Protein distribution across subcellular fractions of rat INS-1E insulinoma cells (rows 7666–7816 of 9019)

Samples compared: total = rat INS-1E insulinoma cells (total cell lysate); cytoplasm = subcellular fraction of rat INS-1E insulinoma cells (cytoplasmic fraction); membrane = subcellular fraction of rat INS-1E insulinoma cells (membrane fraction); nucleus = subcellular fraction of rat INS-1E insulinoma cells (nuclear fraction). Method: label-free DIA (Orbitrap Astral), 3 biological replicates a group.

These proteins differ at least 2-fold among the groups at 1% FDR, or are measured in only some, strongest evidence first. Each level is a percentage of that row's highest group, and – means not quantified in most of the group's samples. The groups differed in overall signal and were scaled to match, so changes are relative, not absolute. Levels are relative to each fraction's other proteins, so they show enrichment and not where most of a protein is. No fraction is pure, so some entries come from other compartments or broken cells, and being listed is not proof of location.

gene,accession,name,total,cytoplasm,membrane,nucleus
Chpf2,D4ADR5,Hexosyltransferase,38,–,81,100
Slc41a2,A0ABK0KXK2,Solute carrier family 41 member,39,–,100,29
Apool,Q5U1W6,MICOS complex subunit,46,–,100,48
Dhtkd1,Q4KLP0,2-oxoadipate dehydrogenase complex component E1,54,–,100,38
Smc2,D4A5Q2,Structural maintenance of chromosomes protein,64,97,100,40
Mtfr1,G3V9A7,Mitochondrial fission regulator 1,45,–,94,100
Dis3,A0ABK0M143,"DIS3 homolog, exosome endoribonuclease and 3'-5' exoribonuclease",49,100,41,46
Fam241a,D4A9Y2,Family with sequence similarity 241 member A,47,–,100,18
Hip1r,F1LML7,Huntingtin interacting protein 1 related,55,100,40,51
Mkks,A6HQK4,Molecular chaperone MKKS,21,100,–,–
Mrpl18,A0A8I5Y0J7,Large ribosomal subunit protein uL18m,48,–,100,38
Mrpl27,D3ZTW8,Mitochondrial ribosomal protein L27,49,–,100,50
Cib1,Q9R010,Calcium and integrin-binding protein 1,39,–,100,43
Ankrd12,A0A8I5ZN78,Ankyrin repeat domain 12,37,–,73,100
Syngr1,Q62876,Synaptogyrin-1,49,35,100,40
Simc1,F1LWT0,SUMO-interacting motif-containing protein 1,46,59,33,100
Sh2b3,A6J1C7,SH2B adapter protein 3,28,100,–,–
Plekhg5,Q6RFZ7,Pleckstrin homology domain-containing family G member 5,61,100,35,60
Zfp142,A0A0G2JVD5,Zinc finger protein 142,23,–,27,100
Syt2,P29101,Synaptotagmin-2,36,–,100,33
Rnf111,A0ABK0LIG8,Ring finger protein 111,32,35,33,100
Sigmar1,Q9R0C9,Sigma non-opioid intracellular receptor 1,58,–,100,39
Trpc4,A0A8I6APN9,"Transient receptor potential cation channel, subfamily C, member 4",32,–,36,100
Faim,Q8R5H8,Fas apoptotic inhibitory molecule 1,38,100,–,–
Klhl28,D4AC05,Kelch-like family member 28,22,–,–,100
Irf2bpl,Q5EIC4,Probable E3 ubiquitin-protein ligase IRF2BPL,56,35,100,49
Gdpgp1,A0A8I5Y6P3,GDP-D-glucose phosphorylase 1,34,100,–,–
Hipk3,O88850,Homeodomain-interacting protein kinase 3,68,100,36,67
Pagr1,Q5M865,PAXIP1-associated glutamate-rich protein 1,19,38,100,27
Upf3a,F7F115,"UPF3A, regulator of nonsense mediated mRNA decay",56,100,70,36
Kctd3,D3ZNX0,Potassium channel tetramerization domain containing 3,35,35,48,100
Pgap2,Q2ABP3,Acyltransferase PGAP2,23,–,100,–
Tprg1l,A8WCF8,Tumor protein p63-regulated gene 1-like protein,52,51,100,33
Brcc3,B2RYM5,Lys-63-specific deubiquitinase BRCC36,60,100,43,37
Ca5b,Q66HG6,"Carbonic anhydrase 5B, mitochondrial",46,–,100,25
Pycr1,A0A8I6AII4,Pyrroline-5-carboxylate reductase,39,–,100,43
Rnf112,O70418,RING finger protein 112,58,41,100,38
Kdm3a,D3ZLJ9,Lysine-specific demethylase,59,39,100,87
Fto,Q2A121,Alpha-ketoglutarate-dependent dioxygenase FTO,73,100,38,74
Tesk2,Q924U5,Dual specificity testis-specific protein kinase 2,32,100,–,–
Zfp717,F1M829,Zinc finger protein 717,24,–,52,100
Galnt12,D4A849,Polypeptide N-acetylgalactosaminyltransferase,39,–,100,40
Nuak2,Q66HE5,NUAK family SNF1-like kinase 2,19,–,–,100
Zup1,Q5U2S3,Zinc finger-containing ubiquitin peptidase 1,29,100,–,–
Mettl3,F7FFC6,mRNA m(6)A methyltransferase,41,37,44,100
Inip,A0A8I5ZKB5,SOSS complex subunit C,44,17,100,72
Epc1,A0A8I6G2P8,Enhancer of polycomb homolog,39,–,100,66
B4galt7,A0A0G2K4C0,"Beta-1,4-galactosyltransferase",36,–,100,49
Zfp316,D4A8C4,Zinc finger protein 316,34,–,36,100
Zfp799,A0A0G2K1C4,Zinc finger protein 799,36,–,–,100
Slc1a1,P51907,Excitatory amino acid transporter 3,43,–,100,99
Rab5c,B0BNK1,small monomeric GTPase,59,92,36,100
Homez,Q8K3E9,Homeobox and leucine zipper protein Homez,36,–,78,100
Dcp1b,D3ZZJ7,5'-(N(7)-methylguanosine 5'-triphospho)-[mRNA] hydrolase,64,100,33,81
Cox18,D4A568,Cytochrome c oxidase assembly factor COX18,38,–,100,28
Exog,A0ABK0LY75,Exo/endonuclease G,30,–,80,100
Slc49a4,Q66H95,Solute carrier family 49 member 4,45,–,100,31
Kbtbd8,B1H285,Kelch repeat and BTB domain-containing protein 8,45,100,29,34
Tecpr2,A0ABK0LI88,Tectonin beta-propeller repeat containing 2,56,53,100,35
Dcun1d3,Q4V8B2,DCN1-like protein 3,57,37,100,89
Lipt1,A0A8I5ZRJ8,"Lipoyl amidotransferase LIPT1, mitochondrial",42,–,100,19
Slc25a26,A0A8I6AAR8,Mitochondrial S-adenosylmethionine carrier protein,40,–,100,23
Saysd1,A0ABK0LMX8,SAYSVFN motif domain containing 1,40,–,100,20
Lyrm9,B2RZD7,LYR motif-containing protein 9,85,–,100,22
Ube2q2l,A0ABK0LMD5,Ubiquitin-conjugating enzyme E2Q family member 2-like,39,100,–,16
Atxn7l2,A0ABK0LP53,Ataxin 7-like 2,42,–,100,36
Nhsl3,A0A8I6B5N9,NHS like 3,56,35,100,35
Fam110a,G4XVC3,"Family with sequence similarity 110, member A",60,100,35,46
Tet2,D4AC33,Methylcytosine dioxygenase TET,61,32,100,98
Pdcd4,Q9JID1,Programmed cell death protein 4,83,96,100,37
Cgn,A0A8I6A4L9,Cingulin,44,94,–,100
Rps15a,P62246,Small ribosomal subunit protein uS8,40,36,54,100
Dmac1,A0ABK0L7U9,Distal membrane arm assembly component 1,32,–,100,65
Plekha8,D3ZY60,Pleckstrin homology domain-containing family A member 8,84,100,94,27
Miga2,A0A0G2KAE6,Mitoguardin 2,53,36,95,100
Trmu,D3ZLU4,Mitochondrial tRNA-specific 2-thiouridylase 1,39,–,100,42
Large1,A0A0G2K618,LARGE xylosyl- and glucuronyltransferase 1,39,–,100,74
Polrmt,A0A8I5Y8F7,DNA-directed RNA polymerase,38,–,75,100
Ilrun,A0A8J8XEJ8,Protein ILRUN,40,100,–,–
Gucy1b1,P20595,Guanylate cyclase soluble subunit beta-1,52,100,28,47
Ift122,A0A8J8XQ65,Intraflagellar transport protein 122 homolog,69,100,99,41
Ska2,Q5I0J4,SKA complex subunit 2,47,100,25,26
Hmmr,A0A0G2JXY1,Hyaluronan-mediated motility receptor,54,38,100,43
Abca8,A0ABK0LEX6,ATP binding cassette subfamily A member 8,43,–,100,38
Entrep1,A0A0G2K3C3,Endosomal transmembrane epsin interactor 1,25,–,100,–
Peli1,A6JQ36,E3 ubiquitin-protein ligase pellino homolog,57,100,24,–
Nat9,A6HKK9,Alpha/beta-tubulin-N-acetyltransferase 9,33,100,–,–
Zc4h2,A0A0G2K2W7,Zinc finger C4H2-type containing,73,100,40,24
Cdkn3,B2RZ50,Cyclin-dependent kinase inhibitor 3,25,100,–,–
Foxo4,D4A433,Forkhead box O4,31,100,–,–
Sult4a1,P63047,Sulfotransferase 4A1,37,100,30,36
Znf518a,Q499R0,Zinc finger protein 518A,32,–,–,100
Tspyl4,A0ABK0LSS6,TSPY-like 4,60,100,37,56
Pomt1,Q99PR0,Protein O-mannosyl-transferase 1,39,–,100,83
Dnttip1,A0ABK0M0B5,Deoxynucleotidyltransferase terminal-interacting protein 1,74,36,92,100
Spock3,A0A8I6AMA2,"SPARC/osteonectin, cwcv and kazal like domains proteoglycan 3",45,31,100,69
Klhl13,A0A8I6A140,Kelch-like family member 13,35,64,35,100
Setx,D4AEB3,Probable helicase senataxin,57,39,100,79
Klhl18,A0A8I5ZLS4,Kelch-like family member 18,28,41,–,100
E4f1,F1MAM9,Transcription factor E4F1,47,26,100,45
Prkar1a,A0A8I6A621,cAMP-dependent protein kinase type I-alpha regulatory subunit,39,66,48,100
Syt11,O08835,Synaptotagmin-11,40,–,100,61
Anapc1,F1M801,Anaphase promoting complex subunit 1,79,100,87,37
Sel1l3,A0A8I5YCG4,SEL1L family member 3,54,100,85,33
Lamb3,F1LPI5,Laminin subunit beta 3,37,–,100,81
Rcc1l,D4AE90,RCC1-like G exchanging factor-like protein,46,–,100,68
Mtrfr,F1LWN5,Mitochondrial translation release factor in rescue,36,–,100,–
Commd9,A0A0G2JY40,COMM domain containing 9,62,71,100,25
Adcy5,A0ABK0M0B9,Adenylate cyclase type 5,29,–,33,100
Smad3,P84025,Mothers against decapentaplegic homolog 3,61,100,49,29
Ppp1r3f,A0A8I6AHW4,"Protein phosphatase 1, regulatory subunit 3F",37,–,100,63
Sirt6,A0ABZ3NNE3,protein acetyllysine N-acetyltransferase,56,100,50,36
Nalf1,A0A8I5ZWL6,NALCN channel auxiliary factor 1,33,–,98,100
Slc25a36,D4ACN9,Solute carrier family 25 member 36,37,–,100,45
Ypel5,D4A4Q3,Protein yippee-like,73,100,33,52
Smc4,A0A8I5ZMN6,Structural maintenance of chromosomes protein,63,96,100,39
Itgb5,A0A8I5ZKE8,Integrin beta,40,–,44,100
Thbs3,A0A0G2JZH3,Thrombospondin 3,37,–,53,100
Elf4,D3ZWM8,E74 like ETS transcription factor 4,41,39,100,29
Trim36,A0A8I5ZKQ5,Tripartite motif-containing 36,49,100,–,32
Mrpl32,D4AEG6,Large ribosomal subunit protein bL32m,54,–,100,46
Anapc5,A1L1K3,Anaphase-promoting complex subunit 5,74,100,81,38
Zgrf1,A0A8I5Y8G8,5'-3' DNA helicase ZGRF1,49,–,100,45
Mospd3,A6J017,Motile sperm domain-containing protein 3,37,–,100,49
Pm20d2,D4AAB5,Xaa-Arg dipeptidase,36,100,–,–
Cul5,A0A0H2UHG3,Cullin-5,47,100,30,29
Sh2b2,Q9Z200,SH2B adapter protein 2,40,100,30,–
Rps3a,P49242,Small ribosomal subunit protein eS1,47,33,52,100
Rimoc1,A0A0G2JVL5,RAB7A interacting MON1-CCZ1 complex subunit 1,50,100,–,31
C2cd2,A6IQH6,C2 calcium-dependent domain containing 2,39,–,100,92
Abcg3l2,A0A8I5ZW97,"ATP-binding cassette, subfamily G (WHITE), member 3-like 4",42,–,100,43
Tctn2,Q3B7D3,Tectonic-2,34,–,60,100
Robo1,A0A8I5ZZ95,Roundabout guidance receptor 1,31,–,50,100
Rnf220,A0A8I6AQ97,E3 ubiquitin-protein ligase RNF220,72,100,48,36
Arsk,Q32KJ2,Arylsulfatase K,51,–,100,43
Shcbp1,A0A0G2K2J0,SHC SH2 domain-binding protein 1,54,87,37,100
Ell2,A0ABK0L0I9,Elongation factor for RNA polymerase II 2,33,–,100,51
Acvr1b,P80202,Activin receptor type-1B,44,–,100,52
Rab1a,A0A0G2K235,small monomeric GTPase,74,33,100,93
Inpp4b,A0ABK0LWJ6,"phosphatidylinositol-3,4-bisphosphate 4-phosphatase",36,100,–,–
Ybey,D4A815,Endoribonuclease YbeY,39,–,85,100
Rps7,P62083,Small ribosomal subunit protein eS7,52,36,63,100
Kcnn2,A0A0G2JUD7,Potassium calcium-activated channel subfamily N member 2,31,–,50,100
Nrsn1,G3V892,Neurensin 1,67,–,100,33
Kctd14,F1M0C4,Potassium channel tetramerization domain containing 14,36,100,–,–
Mapk11,D4A3U7,mitogen-activated protein kinase,34,100,–,–
Hs6st2,D3ZEK5,Heparan-sulfate 6-O-sulfotransferase,34,–,79,100
Rfc4,B4F778,Replication factor C subunit 4,57,36,100,52
Kat2b,A0A8I5Y222,Histone acetyltransferase,44,–,100,50
Lysmd2,A0A8J8XSR6,LysM and putative peptidoglycan-binding domain-containing protein 2,35,100,–,–
Ret,G3V9H8,Proto-oncogene tyrosine-protein kinase receptor Ret,35,–,100,49